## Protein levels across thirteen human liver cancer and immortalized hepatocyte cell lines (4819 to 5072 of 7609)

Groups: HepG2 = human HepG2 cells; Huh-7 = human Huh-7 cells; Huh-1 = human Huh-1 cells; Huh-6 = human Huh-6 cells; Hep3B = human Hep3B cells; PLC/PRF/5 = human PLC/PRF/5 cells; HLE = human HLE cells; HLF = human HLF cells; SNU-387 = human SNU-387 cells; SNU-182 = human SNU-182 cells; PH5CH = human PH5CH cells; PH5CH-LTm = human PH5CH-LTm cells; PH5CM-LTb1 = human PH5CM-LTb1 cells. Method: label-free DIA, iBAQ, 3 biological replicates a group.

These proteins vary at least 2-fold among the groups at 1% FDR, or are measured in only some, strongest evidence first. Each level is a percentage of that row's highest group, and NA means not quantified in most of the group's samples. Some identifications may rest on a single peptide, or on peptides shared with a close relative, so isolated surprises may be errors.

gene	description	HepG2	Huh-7	Huh-1	Huh-6	Hep3B	PLC/PRF/5	HLE	HLF	SNU-387	SNU-182	PH5CH	PH5CH-LTm	PH5CM-LTb1
BROX	BRO1 domain-containing protein BROX	25	68	71	37	59	99	30	49	100	54	62	78	81
PANK4	4'-phosphopantetheine phosphatase	54	48	27	86	68	67	52	48	63	100	33	34	29
UQCRC1	Cytochrome b-c1 complex subunit 1, mitochondrial	100	79	71	58	35	55	47	38	81	79	50	51	46
CCM2	Cerebral cavernous malformations 2 protein	6	9	12	16	29	13	18	19	100	24	41	42	23
LIAT1	Protein LIAT1	NA	NA	NA	NA	49	100	12	25	21	22	6	NA	NA
OCRL	Inositol polyphosphate 5-phosphatase OCRL	22	33	49	21	59	83	91	92	57	100	53	40	45
ASCC1	Activating signal cointegrator 1 complex subunit 1	71	70	56	100	72	72	95	94	57	99	67	43	27
SNRNP40	U5 small nuclear ribonucleoprotein 40 kDa protein	100	93	94	96	94	78	86	92	63	80	67	41	39
CCDC93	Coiled-coil domain-containing protein 93	47	47	44	58	37	44	46	40	100	52	64	82	86
UBE3A	Ubiquitin-protein ligase E3A	76	39	100	46	62	93	57	63	54	65	67	62	69
ARG1	Arginase-1	20	100	12	12	19	13	29	14	12	10	17	26	27
MRPS10	Small ribosomal subunit protein uS10m	100	50	84	76	35	81	49	52	46	64	55	71	84
PITPNA	Phosphatidylinositol transfer protein alpha isoform	52	65	100	82	39	NA	37	53	81	56	81	63	66
DIAPH1	Protein diaphanous homolog 1	46	67	60	68	36	52	63	55	82	38	80	79	100
FEZ2	Fasciculation and elongation protein zeta-2	80	100	52	56	47	79	51	45	72	78	24	NA	NA
PGGHG	Protein-glucosylgalactosylhydroxylysine glucosidase	17	8	NA	24	100	NA	NA	NA	NA	31	8	NA	NA
HRAS	GTPase HRas	19	21	33	46	27	27	65	83	100	41	56	87	91
CDV3	Protein CDV3 homolog	36	66	51	60	89	33	65	62	61	58	100	55	49
ONECUT1	Hepatocyte nuclear factor 6	NA	61	15	NA	100	66	NA	NA	NA	NA	NA	NA	NA
PFDN5	Prefoldin subunit 5	11	41	28	14	40	20	100	28	77	40	53	31	34
WAPL	Wings apart-like protein homolog	74	57	100	90	72	53	76	84	42	55	97	92	80
UTP23	rRNA-processing protein UTP23 homolog	100	16	74	85	43	58	45	48	4	56	52	49	55
UIMC1	BRCA1-A complex subunit RAP80	62	85	79	100	30	73	92	69	66	18	51	38	40
RNF181	E3 ubiquitin-protein ligase RNF181	20	68	29	14	91	9	78	15	100	45	77	78	76
SLC39A11	Zinc transporter ZIP11	65	100	45	47	93	67	35	29	79	48	20	53	47
VTA1	Vacuolar protein sorting-associated protein VTA1 homolog	57	74	44	36	74	56	41	48	90	100	45	63	58
TGOLN2	Trans-Golgi network integral membrane protein 2	100	50	34	51	74	85	25	26	46	49	68	55	54
ERAL1	GTPase Era, mitochondrial	91	71	86	82	69	56	64	65	38	32	74	79	100
COPA	Coatomer subunit alpha	67	64	66	72	65	100	44	45	76	58	39	41	39
DACT2	Dapper homolog 2	NA	17	NA	NA	69	100	NA	NA	NA	NA	NA	NA	NA
HEATR6	HEAT repeat-containing protein 6	55	33	23	19	54	35	96	84	79	100	44	86	55
GPAA1	GPI-anchor transamidase component GPAA1	44	62	38	56	64	100	75	70	85	90	61	39	35
ST3GAL4	CMP-N-acetylneuraminate-beta-galactosamide-alpha-2,3-sialyltransferase 4	20	9	52	14	5	100	33	23	57	27	33	40	36
DPYSL5	Dihydropyrimidinase-related protein 5	37	58	29	29	26	30	40	54	58	32	44	NA	100
TSPYL1	Testis-specific Y-encoded-like protein 1	100	52	50	41	85	60	86	70	33	72	69	79	78
HLCS	Biotin--protein ligase	67	43	30	100	73	98	11	31	25	69	44	37	48
VBP1	Prefoldin subunit 3	42	50	74	52	43	70	98	100	76	57	52	47	48
RAP1B	Ras-related protein Rap-1b	33	51	62	62	40	42	59	46	100	62	45	59	56
ZCCHC9	Zinc finger CCHC domain-containing protein 9	89	42	55	57	100	70	66	68	19	65	19	17	49
C1GALT1	Glycoprotein-N-acetylgalactosamine 3-beta-galactosyltransferase 1	100	28	22	72	99	78	32	35	70	31	47	43	48
NARS2	Asparaginyl-tRNA synthetase	100	52	98	62	36	73	48	41	37	62	32	22	33
ZMAT3	Zinc finger matrin-type protein 3	96	NA	15	100	14	NA	NA	NA	NA	12	6	NA	NA
JMJD6	Bifunctional arginine demethylase and lysyl-hydroxylase JMJD6	55	59	94	60	53	50	100	79	26	41	42	35	33
ODF2	Outer dense fiber protein 2	11	31	20	31	10	20	28	37	20	NA	60	100	50
TYK2	Non-receptor tyrosine-protein kinase TYK2	41	59	33	41	65	46	54	47	70	69	73	77	100
MALT1	Mucosa-associated lymphoid tissue lymphoma translocation protein 1	59	38	22	43	38	57	96	88	100	71	61	82	75
LYRM4	LYR motif-containing protein 4	69	53	74	62	45	54	100	76	29	56	44	31	27
RAD51C	DNA repair protein RAD51 homolog 3	40	50	60	98	26	52	70	81	24	25	73	81	100
RHBDF2	Inactive rhomboid protein 2	100	21	21	36	99	86	77	95	20	NA	33	56	42
ARL4C	ADP-ribosylation factor-like protein 4C	NA	NA	NA	88	NA	NA	100	92	31	10	17	26	NA
SERPINA6	Corticosteroid-binding globulin	17	23	15	NA	12	100	NA	NA	NA	NA	NA	NA	NA
CKAP2L	Cytoskeleton-associated protein 2-like	35	86	24	54	36	22	63	72	100	52	69	45	68
SLC25A21	Mitochondrial 2-oxodicarboxylate carrier	11	NA	NA	NA	7	NA	3	11	NA	100	NA	4	NA
CLPB	Mitochondrial disaggregase	63	60	97	68	47	85	45	40	100	47	49	55	53
VCPIP1	Deubiquitinating protein VCPIP1	36	68	78	30	38	51	60	37	55	44	75	93	100
NAE1	NEDD8-activating enzyme E1 regulatory subunit	60	65	73	56	48	63	85	75	100	89	40	49	48
SVIP	Small VCP/p97-interacting protein	27	98	33	26	100	47	30	27	NA	31	33	45	34
DNAJC2	DnaJ homolog subfamily C member 2	42	66	96	61	54	100	38	38	63	54	71	69	63
FDX2	Ferredoxin-2, mitochondrial	18	49	13	24	46	21	66	19	48	38	87	96	100
POLR1C	DNA-directed RNA polymerases I and III subunit RPAC1	59	35	42	41	48	58	76	59	41	36	68	100	89
PPP1R11	E3 ubiquitin-protein ligase PPP1R11	49	38	56	25	100	74	94	95	77	33	71	59	54
NFX1	Transcriptional repressor NF-X1	23	55	100	42	27	65	35	21	40	29	16	22	12
RTN3	Reticulon-3	32	43	60	35	87	100	77	93	82	43	93	65	65
EHMT1	Histone-lysine N-methyltransferase EHMT1	64	86	76	100	89	54	93	83	26	67	84	88	77
MYO5A	Unconventional myosin-Va	32	30	33	73	32	96	100	81	90	50	70	62	78
NAPA	Alpha-soluble NSF attachment protein	46	67	61	68	83	81	62	62	100	72	51	49	43
MITF	Microphthalmia-associated transcription factor	NA	NA	13	60	23	NA	76	61	100	22	28	35	25
MICOS13	MICOS complex subunit MIC13	50	71	100	67	66	91	42	46	68	97	34	21	20
CD7	T-cell antigen CD7	10	100	NA	9	NA	NA	NA	NA	NA	NA	NA	NA	NA
LPIN1	Phosphatidate phosphatase LPIN1	8	36	25	8	10	18	55	31	100	35	61	44	30
FBXO3	F-box only protein 3	100	45	74	84	57	51	84	64	18	88	29	39	52
UBL5	Ubiquitin-like protein 5	35	30	33	28	34	22	37	35	44	43	52	100	69
SSBP2	Single-stranded DNA-binding protein 2	16	33	21	60	27	NA	40	26	100	45	48	54	46
SPHK2	Sphingosine kinase 2	4	NA	14	24	100	25	20	32	8	20	11	5	3
CNPY3	Protein canopy homolog 3	100	44	15	67	30	90	57	58	100	69	26	17	10
KIAA2013	Uncharacterized protein KIAA2013	94	74	100	69	36	83	19	35	72	91	41	52	43
ARMCX3	Armadillo repeat-containing X-linked protein 3	52	44	NA	59	43	64	49	46	66	100	38	52	58
KLC1	Kinesin light chain 1	60	65	43	52	50	64	71	70	71	100	86	79	99
PSMD9	26S proteasome non-ATPase regulatory subunit 9	37	33	100	54	39	52	72	66	71	37	77	79	63
MMUT	Methylmalonyl-CoA mutase, mitochondrial	96	48	62	36	79	100	61	63	50	55	63	56	49
ADNP	Activity-dependent neuroprotector homeobox protein	54	46	73	46	66	36	54	63	43	85	95	100	83
HSP90AB4P	Putative heat shock protein HSP 90-beta 4	87	41	79	64	31	100	46	75	13	46	16	19	22
AIF1L	Allograft inflammatory factor 1-like	82	62	NA	100	71	NA	NA	NA	NA	25	31	6	12
CENPC	Centromere protein C	74	49	42	33	76	40	43	35	74	50	80	100	93
NAXD	ATP-dependent (S)-NAD(P)H-hydrate dehydratase	37	17	18	37	100	31	7	18	67	66	26	13	11
CTDSPL2	CTD small phosphatase-like protein 2	37	35	91	25	58	55	35	28	48	44	89	90	100
FAM91A1	Protein FAM91A1	41	48	100	39	45	50	38	34	35	82	53	37	42
FARSB	Phenylalanine--tRNA ligase beta subunit	75	64	100	79	48	75	83	78	90	66	43	53	53
EI24	Etoposide-induced protein 2.4 homolog	45	16	52	50	19	51	100	67	34	52	22	30	32
SDE2	Splicing regulator SDE2	70	78	56	76	70	32	47	47	37	53	80	97	100
OXSR1	Serine/threonine-protein kinase OSR1	76	83	72	75	40	45	56	58	86	100	45	43	50
AFG3L2	Mitochondrial inner membrane m-AAA protease component AFG3L2	64	52	62	34	34	61	41	48	55	100	45	57	76
TAPBPL	Tapasin-related protein	5	NA	9	NA	NA	NA	6	3	100	NA	NA	28	7
TRIM27	Zinc finger protein RFP	100	33	62	68	33	47	42	40	48	31	45	39	30
ATF7	Cyclic AMP-dependent transcription factor ATF-7	42	46	41	39	41	27	100	87	61	18	53	57	75
RAB4A	Ras-related protein Rab-4A	81	80	42	53	61	61	21	32	36	100	29	29	36
SMARCB1	SWI/SNF-related matrix-associated actin-dependent regulator of chromatin subfamily B member 1	66	75	69	67	65	53	100	95	42	63	51	52	48
CYCS	Cytochrome c	100	91	51	68	47	87	68	60	59	99	65	41	44
SUB1	Activated RNA polymerase II transcriptional coactivator p15	100	50	41	44	87	36	37	35	53	73	61	51	61
PRKCD	Protein kinase C delta type	86	100	42	87	93	15	9	5	58	44	45	54	38
RRP36	Ribosomal RNA processing protein 36 homolog	100	36	60	58	81	56	77	76	47	53	81	99	99
GNPAT	Dihydroxyacetone phosphate acyltransferase	22	52	100	22	48	54	45	37	29	30	34	15	16
CLYBL	Citramalyl-CoA lyase, mitochondrial	89	34	14	29	100	66	15	16	27	30	12	28	NA
TRIT1	tRNA dimethylallyltransferase	47	12	75	100	43	62	72	89	41	34	58	65	55
REL	Proto-oncogene c-Rel	19	53	28	26	45	100	23	27	19	28	19	17	34
UTP18	U3 small nucleolar RNA-associated protein 18 homolog	100	74	79	54	44	76	73	64	12	36	72	25	33
RAD9A	Cell cycle checkpoint control protein RAD9A	35	100	50	39	93	42	36	32	68	35	22	NA	15
ICE1	Little elongation complex subunit 1	45	27	34	27	NA	20	52	60	100	2	73	79	84
TTLL12	Tubulin--tyrosine ligase-like protein 12	87	62	100	74	92	74	40	46	43	41	45	43	48
AAAS	Aladin	60	69	90	80	59	100	86	74	41	52	58	51	59
GDE1	Glycerophosphodiester phosphodiesterase 1	98	28	22	46	32	34	34	57	94	55	81	76	100
AAMDC	Mth938 domain-containing protein	13	47	20	32	13	16	26	20	100	19	16	29	29
GTPBP10	GTP-binding protein 10	100	46	85	86	76	69	54	42	39	54	63	48	48
BPGM	Bisphosphoglycerate mutase	18	45	70	25	30	38	23	19	100	73	39	38	28
HHEX	Hematopoietically-expressed homeobox protein HHEX	35	100	36	NA	84	15	NA	NA	NA	NA	NA	NA	NA
AHNAK2	Protein AHNAK2	11	17	12	18	25	12	57	36	100	34	25	29	27
RGPD1	RANBP2-like and GRIP domain-containing protein 1	6	12	5	45	18	5	44	33	25	21	43	38	100
LSM3	U6 snRNA-associated Sm-like protein LSm3	25	61	22	20	96	19	80	27	81	58	83	100	100
ANP32E	Acidic leucine-rich nuclear phosphoprotein 32 family member E	61	68	89	28	100	80	60	59	42	76	89	53	50
BOD1L1	Biorientation of chromosomes in cell division protein 1-like 1	65	95	34	37	96	50	90	97	59	63	97	100	75
CIAO2A	Cytosolic iron-sulfur assembly component 2A	72	37	100	63	41	88	32	28	66	39	42	43	44
USP10	Ubiquitin carboxyl-terminal hydrolase 10	82	90	86	65	52	53	54	75	33	55	89	100	98
TPI1	Triosephosphate isomerase	56	79	86	56	52	75	100	67	96	29	71	86	81
SRBD1	S1 RNA-binding domain-containing protein 1	73	32	36	100	27	48	41	42	35	71	29	31	34
ZNF48	Zinc finger protein 48	50	36	NA	14	100	30	44	40	NA	72	48	NA	NA
GNS	N-acetylglucosamine-6-sulfatase	36	79	48	92	28	74	67	43	60	67	75	100	93
TICAM1	TIR domain-containing adapter molecule 1	NA	NA	20	NA	100	7	NA	6	NA	NA	NA	NA	NA
SNX11	Sorting nexin-11	53	27	26	40	36	54	62	44	71	20	71	79	100
RBM4B	RNA-binding protein 4B	45	62	46	45	100	37	58	48	44	61	52	59	55
TCOF1	Treacle protein	40	42	39	46	27	24	63	34	37	59	66	90	100
CDC6	Cell division control protein 6 homolog	19	22	32	33	48	28	56	44	14	19	60	97	100
UTP14A	U3 small nucleolar RNA-associated protein 14 homolog A	77	39	77	86	51	52	100	79	41	74	59	69	75
NME7	Nucleoside diphosphate kinase homolog 7	9	8	67	8	62	46	81	82	100	61	81	85	15
CDK11B	Cyclin-dependent kinase 11B	61	57	44	83	100	65	69	63	49	42	63	72	78
CLCN6	H(+)/Cl(-) exchange transporter 6	73	45	22	48	20	85	39	51	100	19	14	NA	NA
FNIP2	Folliculin-interacting protein 2	23	43	36	38	44	9	45	37	45	26	NA	81	100
SASH1	SAM and SH3 domain-containing protein 1	23	33	17	NA	42	43	60	100	NA	48	9	11	NA
GXYLT1	Glucoside xylosyltransferase 1	51	100	31	86	58	75	44	49	14	87	35	25	24
COPB2	Coatomer subunit beta'	73	74	62	78	69	100	43	50	88	78	45	52	52
NAAA	N-acylethanolamine-hydrolyzing acid amidase	79	28	47	12	5	NA	NA	6	100	20	58	NA	NA
CSTF2T	Cleavage stimulation factor subunit 2 tau variant	30	35	42	21	100	30	44	43	38	30	63	54	44
TPBG	Trophoblast glycoprotein	NA	NA	NA	21	24	82	46	58	15	90	61	100	55
CPN2	Carboxypeptidase N subunit 2	62	23	NA	100	NA	NA	NA	NA	NA	21	NA	10	NA
NDUFAF3	NADH dehydrogenase [ubiquinone] 1 alpha subcomplex assembly factor 3	63	62	85	40	75	100	68	66	55	33	39	43	42
PTEN	Phosphatidylinositol 3,4,5-trisphosphate 3-phosphatase and dual-specificity protein phosphatase PTEN	40	33	100	37	30	25	66	57	76	94	63	21	16
MLXIPL	Carbohydrate-responsive element-binding protein	100	NA	7	7	27	NA	NA	NA	NA	NA	NA	NA	NA
KDM6A	Lysine-specific demethylase 6A	42	100	65	28	28	29	34	26	23	29	37	25	21
WRAP53	Telomerase Cajal body protein 1	59	63	100	57	74	30	87	93	25	20	88	83	93
MACO1	Macoilin	35	47	35	48	20	62	25	46	100	25	34	28	25
HCFC2	Host cell factor 2	28	54	51	24	43	36	80	65	63	31	59	100	80
PYROXD2	Pyridine nucleotide-disulfide oxidoreductase domain-containing protein 2	NA	NA	NA	17	NA	NA	NA	NA	100	69	NA	NA	NA
BOLA2	BolA-like protein 2	68	46	73	46	100	47	87	82	41	63	43	38	37
ABHD6	Monoacylglycerol lipase ABHD6	100	55	84	73	27	61	53	46	21	37	10	16	34
PIGK	GPI-anchor transamidase	52	43	32	50	39	100	45	65	43	62	32	23	21
MBD4	Methyl-CpG-binding domain protein 4	22	85	55	100	80	27	15	22	32	17	58	21	19
RALGPS2	Ras-specific guanine nucleotide-releasing factor RalGPS2	36	46	17	70	76	100	66	51	58	85	50	40	21
PHLDB3	Pleckstrin homology-like domain family B member 3	68	98	17	100	37	39	42	15	3	10	35	50	31
CSDE1	Cold shock domain-containing protein E1	42	65	63	70	56	59	88	100	61	57	85	95	89
CISD2	CDGSH iron-sulfur domain-containing protein 2	74	39	53	43	31	100	42	46	43	48	59	43	37
HEATR5B	HEAT repeat-containing protein 5B	46	48	74	75	70	100	80	91	32	51	41	31	40
PAK1	Serine/threonine-protein kinase PAK 1	37	84	100	61	82	55	40	38	79	71	68	61	57
CA8	Carbonic anhydrase-related protein	NA	NA	NA	NA	NA	NA	11	NA	NA	100	14	29	NA
LASP1	LIM and SH3 domain protein 1	50	74	100	29	73	40	45	72	80	70	70	86	93
KAT2A	Histone acetyltransferase KAT2A	44	21	22	52	42	46	43	31	17	NA	66	100	95
USP7	Ubiquitin carboxyl-terminal hydrolase 7	100	35	44	58	41	43	33	47	28	32	34	37	36
AGO2	Protein argonaute-2	62	46	48	84	100	26	55	50	48	93	68	54	77
CANX	Calnexin	60	76	63	71	33	100	67	51	74	77	39	38	44
ELP6	Elongator complex protein 6	58	65	100	52	38	54	62	78	25	56	50	22	19
MUC13	Mucin-13	NA	20	41	11	10	100	13	6	NA	6	NA	NA	13
HES1	Transcription factor HES-1	NA	80	7	91	67	5	NA	NA	NA	100	22	NA	NA
ENG	Endoglin	NA	NA	NA	25	NA	NA	100	97	NA	NA	45	63	47
ATAD5	ATPase family AAA domain-containing protein 5	48	64	63	49	45	41	65	59	15	23	100	67	87
SGPP1	Sphingosine-1-phosphate phosphatase 1	59	25	39	41	13	100	93	38	82	58	38	48	91
ITPA	Inosine triphosphate pyrophosphatase	67	78	72	84	59	27	88	59	60	67	64	100	95
POLR3GL	DNA-directed RNA polymerase III subunit RPC7-like	100	NA	NA	NA	67	NA	NA	12	NA	93	23	NA	NA
TMPRSS9	Transmembrane protease serine 9	100	45	62	76	NA	NA	24	23	80	NA	NA	54	36
SPCS3	Signal peptidase complex subunit 3	63	56	42	65	57	100	66	79	92	30	47	54	52
LAGE3	EKC/KEOPS complex subunit LAGE3	38	24	65	29	27	100	92	75	29	32	32	53	54
PPIH	Peptidyl-prolyl cis-trans isomerase H	41	55	71	100	46	46	68	52	83	82	69	99	97
SH3BP5L	SH3 domain-binding protein 5-like	55	48	30	13	100	35	39	49	52	40	49	37	34
PCTP	Phosphatidylcholine transfer protein	95	98	95	56	43	73	20	NA	100	NA	NA	NA	NA
EXOC8	Exocyst complex component 8	41	49	65	31	59	62	52	53	100	78	60	53	58
MRPL37	Large ribosomal subunit protein mL37	100	47	79	71	48	65	59	51	50	50	42	42	51
SAAL1	Protein SAAL1	58	49	78	73	98	24	100	83	26	33	71	30	43
RNPEP	Aminopeptidase B	47	43	51	62	48	72	28	37	69	100	49	44	45
PDHX	Pyruvate dehydrogenase protein X component, mitochondrial	100	78	55	76	87	70	48	43	40	85	36	38	40
VDAC3	Non-selective voltage-gated ion channel VDAC3	75	100	76	38	60	100	68	53	48	60	62	62	75
TUBE1	Tubulin epsilon chain	63	100	60	28	59	60	65	50	56	74	26	13	17
EFCAB13	EF-hand calcium-binding domain-containing protein 13	37	81	35	63	33	24	69	47	52	64	51	78	100
BRCA1	Breast cancer type 1 susceptibility protein	43	33	40	63	43	36	100	87	45	26	82	73	85
MRPL13	Large ribosomal subunit protein uL13m	100	54	81	65	59	54	62	53	46	56	57	37	44
DIAPH2	Protein diaphanous homolog 2	34	NA	93	15	31	100	82	30	13	NA	NA	NA	NA
TMEM38B	Trimeric intracellular cation channel type B	55	50	100	61	40	83	35	41	42	17	35	38	39
LAS1L	Ribosomal biogenesis protein LAS1L	78	44	93	74	53	69	85	84	60	76	77	100	98
FAAP100	Fanconi anemia core complex-associated protein 100	NA	NA	19	NA	12	NA	100	40	25	52	29	19	10
FANCB	Fanconi anemia group B protein	NA	NA	4	NA	NA	22	32	52	41	100	43	29	55
GPR39	G-protein coupled receptor 39	NA	22	18	58	18	100	74	50	67	NA	67	64	76
SET	Protein SET	48	73	62	86	74	50	43	44	40	56	70	100	92
SMAD1	Mothers against decapentaplegic homolog 1	15	33	33	33	70	15	42	37	100	42	64	78	67
DCUN1D5	DCN1-like protein 5	57	47	100	68	54	63	18	19	10	38	25	22	22
ARF4	ADP-ribosylation factor 4	68	60	50	80	43	82	30	41	100	86	33	40	40
B3GAT3	Galactosylgalactosylxylosylprotein 3-beta-glucuronosyltransferase 3	52	57	57	57	41	49	32	34	42	100	41	42	48
SIN3B	Paired amphipathic helix protein Sin3b	39	32	27	27	27	17	25	31	37	40	65	71	100
UBR5	E3 ubiquitin-protein ligase UBR5	68	90	99	69	76	58	100	52	28	30	79	82	93
CIC	Protein capicua homolog	54	86	45	15	54	38	57	46	100	59	73	53	66
STIM2	Stromal interaction molecule 2	30	63	32	23	100	39	48	71	6	43	75	29	62
OMA1	Metalloendopeptidase OMA1, mitochondrial	15	14	80	100	19	72	31	42	NA	29	NA	19	NA
SLC39A7	Zinc transporter SLC39A7	74	46	31	31	70	91	44	43	100	44	41	52	44
TBC1D13	TBC1 domain family member 13	70	59	78	86	56	50	30	30	56	100	50	81	57
HSF1	Heat shock factor protein 1	40	45	35	44	34	25	50	29	43	81	69	96	100
MAZ	Myc-associated zinc finger protein	68	33	54	NA	100	25	75	90	31	64	54	20	19
F10	Coagulation factor X	77	100	NA	35	75	81	NA	NA	59	NA	37	13	27
NEU3	Sialidase-3	34	14	20	39	NA	23	50	37	100	NA	NA	15	17
WBP4	WW domain-binding protein 4	82	67	35	70	35	71	81	92	44	26	78	94	100
ZBTB38	Zinc finger and BTB domain-containing protein 38	14	NA	NA	13	NA	NA	NA	NA	31	13	23	100	56
USP13	Ubiquitin carboxyl-terminal hydrolase 13	84	40	63	47	31	34	100	82	41	27	47	62	43
AKAP8L	A-kinase anchor protein 8-like	100	70	53	71	65	56	53	50	18	52	54	28	49
TTC27	Tetratricopeptide repeat protein 27	84	37	96	100	60	86	85	70	44	63	73	79	86
NRDC	Nardilysin	30	44	64	49	32	46	69	100	42	47	58	71	60
RRAGA	Ras-related GTP-binding protein A	38	16	43	73	34	81	77	100	13	66	16	NA	NA
ALPK2	Alpha-protein kinase 2	NA	NA	5	NA	NA	NA	100	69	NA	29	12	NA	NA
MRPL4	Large ribosomal subunit protein uL4m	100	42	69	61	47	52	47	47	32	44	50	35	42
PGAM5	Serine/threonine-protein phosphatase PGAM5, mitochondrial	69	51	34	76	82	100	48	77	35	37	41	57	56
ST18	Suppression of tumorigenicity 18 protein	18	NA	80	77	NA	32	NA	50	16	100	7	15	16
ATM	Serine-protein kinase ATM	100	56	87	28	34	57	67	45	61	39	35	43	41
SPON1	Spondin-1	23	NA	NA	9	19	NA	NA	NA	96	47	NA	100	77
PHACTR2	Phosphatase and actin regulator 2	54	87	86	83	74	100	24	42	27	19	35	21	37
MRPL46	Large ribosomal subunit protein mL46	100	53	65	76	49	57	38	38	36	38	41	39	43
KIF5B	Kinesin-1 heavy chain	75	74	51	48	49	69	71	72	100	76	96	89	97
LRRC47	Leucine-rich repeat-containing protein 47	52	39	37	100	37	65	58	41	83	50	36	50	50
ELP3	Elongator complex protein 3	100	96	67	62	49	68	71	55	40	35	55	53	53
NDUFS3	NADH dehydrogenase [ubiquinone] iron-sulfur protein 3, mitochondrial	100	48	64	44	54	62	54	48	58	39	39	44	47
SAC3D1	SAC3 domain-containing protein 1	80	24	51	39	76	100	39	57	19	21	44	39	20
TMEM87A	Transmembrane protein 87A	79	78	63	59	71	100	17	14	35	56	41	29	27
PLEK2	Pleckstrin-2	NA	NA	NA	NA	NA	NA	40	74	54	NA	70	15	100
DYNC2LI1	Cytoplasmic dynein 2 light intermediate chain 1	26	NA	10	25	20	42	44	47	NA	100	45	NA	NA
ATAD1	Outer mitochondrial transmembrane helix translocase	60	29	52	73	32	52	55	49	31	100	36	45	50
CIZ1	Cip1-interacting zinc finger protein	38	47	49	34	26	19	39	30	41	37	66	100	80
TRMT61A	tRNA (adenine(58)-N(1))-methyltransferase catalytic subunit TRMT61A	67	58	73	93	32	45	67	72	29	46	59	68	100
SLC49A4	Solute carrier family 49 member 4	23	36	NA	74	NA	37	NA	NA	31	48	38	83	100
PPM1A	Protein phosphatase 1A	53	77	100	48	66	62	39	44	67	74	53	46	46
ELF2	ETS-related transcription factor Elf-2	25	63	13	20	20	12	33	100	9	20	47	46	22
SPP1	Osteopontin	11	NA	100	NA	NA	NA	16	NA	NA	NA	NA	NA	NA
NUDT12	NAD-capped RNA hydrolase NUDT12	NA	52	47	21	45	35	45	40	100	29	28	56	44
HNRNPA3	Heterogeneous nuclear ribonucleoprotein A3	100	78	49	88	72	48	33	46	64	68	41	40	34
PRKAR2A	cAMP-dependent protein kinase type II-alpha regulatory subunit	61	61	100	48	33	50	64	42	64	72	29	32	37
NDUFB11	NADH dehydrogenase [ubiquinone] 1 beta subcomplex subunit 11, mitochondrial	29	46	42	17	63	28	40	16	73	44	52	93	100
CLPTM1	Putative lipid scramblase CLPTM1	32	75	59	44	40	100	63	63	48	48	49	73	58
ADSS2	Adenylosuccinate synthetase isozyme 2	41	87	60	45	100	48	44	63	78	91	65	77	78
DDA1	DET1- and DDB1-associated protein 1	81	100	39	60	33	23	49	44	32	49	78	69	44
SRPRB	Signal recognition particle receptor subunit beta	86	56	62	61	53	100	46	48	46	76	43	52	48
MINDY2	Ubiquitin carboxyl-terminal hydrolase MINDY-2	50	25	11	48	NA	36	NA	25	100	63	22	NA	25
NDUFB6	NADH dehydrogenase [ubiquinone] 1 beta subcomplex subunit 6	100	66	78	51	65	68	39	36	50	76	30	21	27
UBE3C	Ubiquitin-protein ligase E3C	42	53	88	82	33	97	38	50	100	95	72	83	86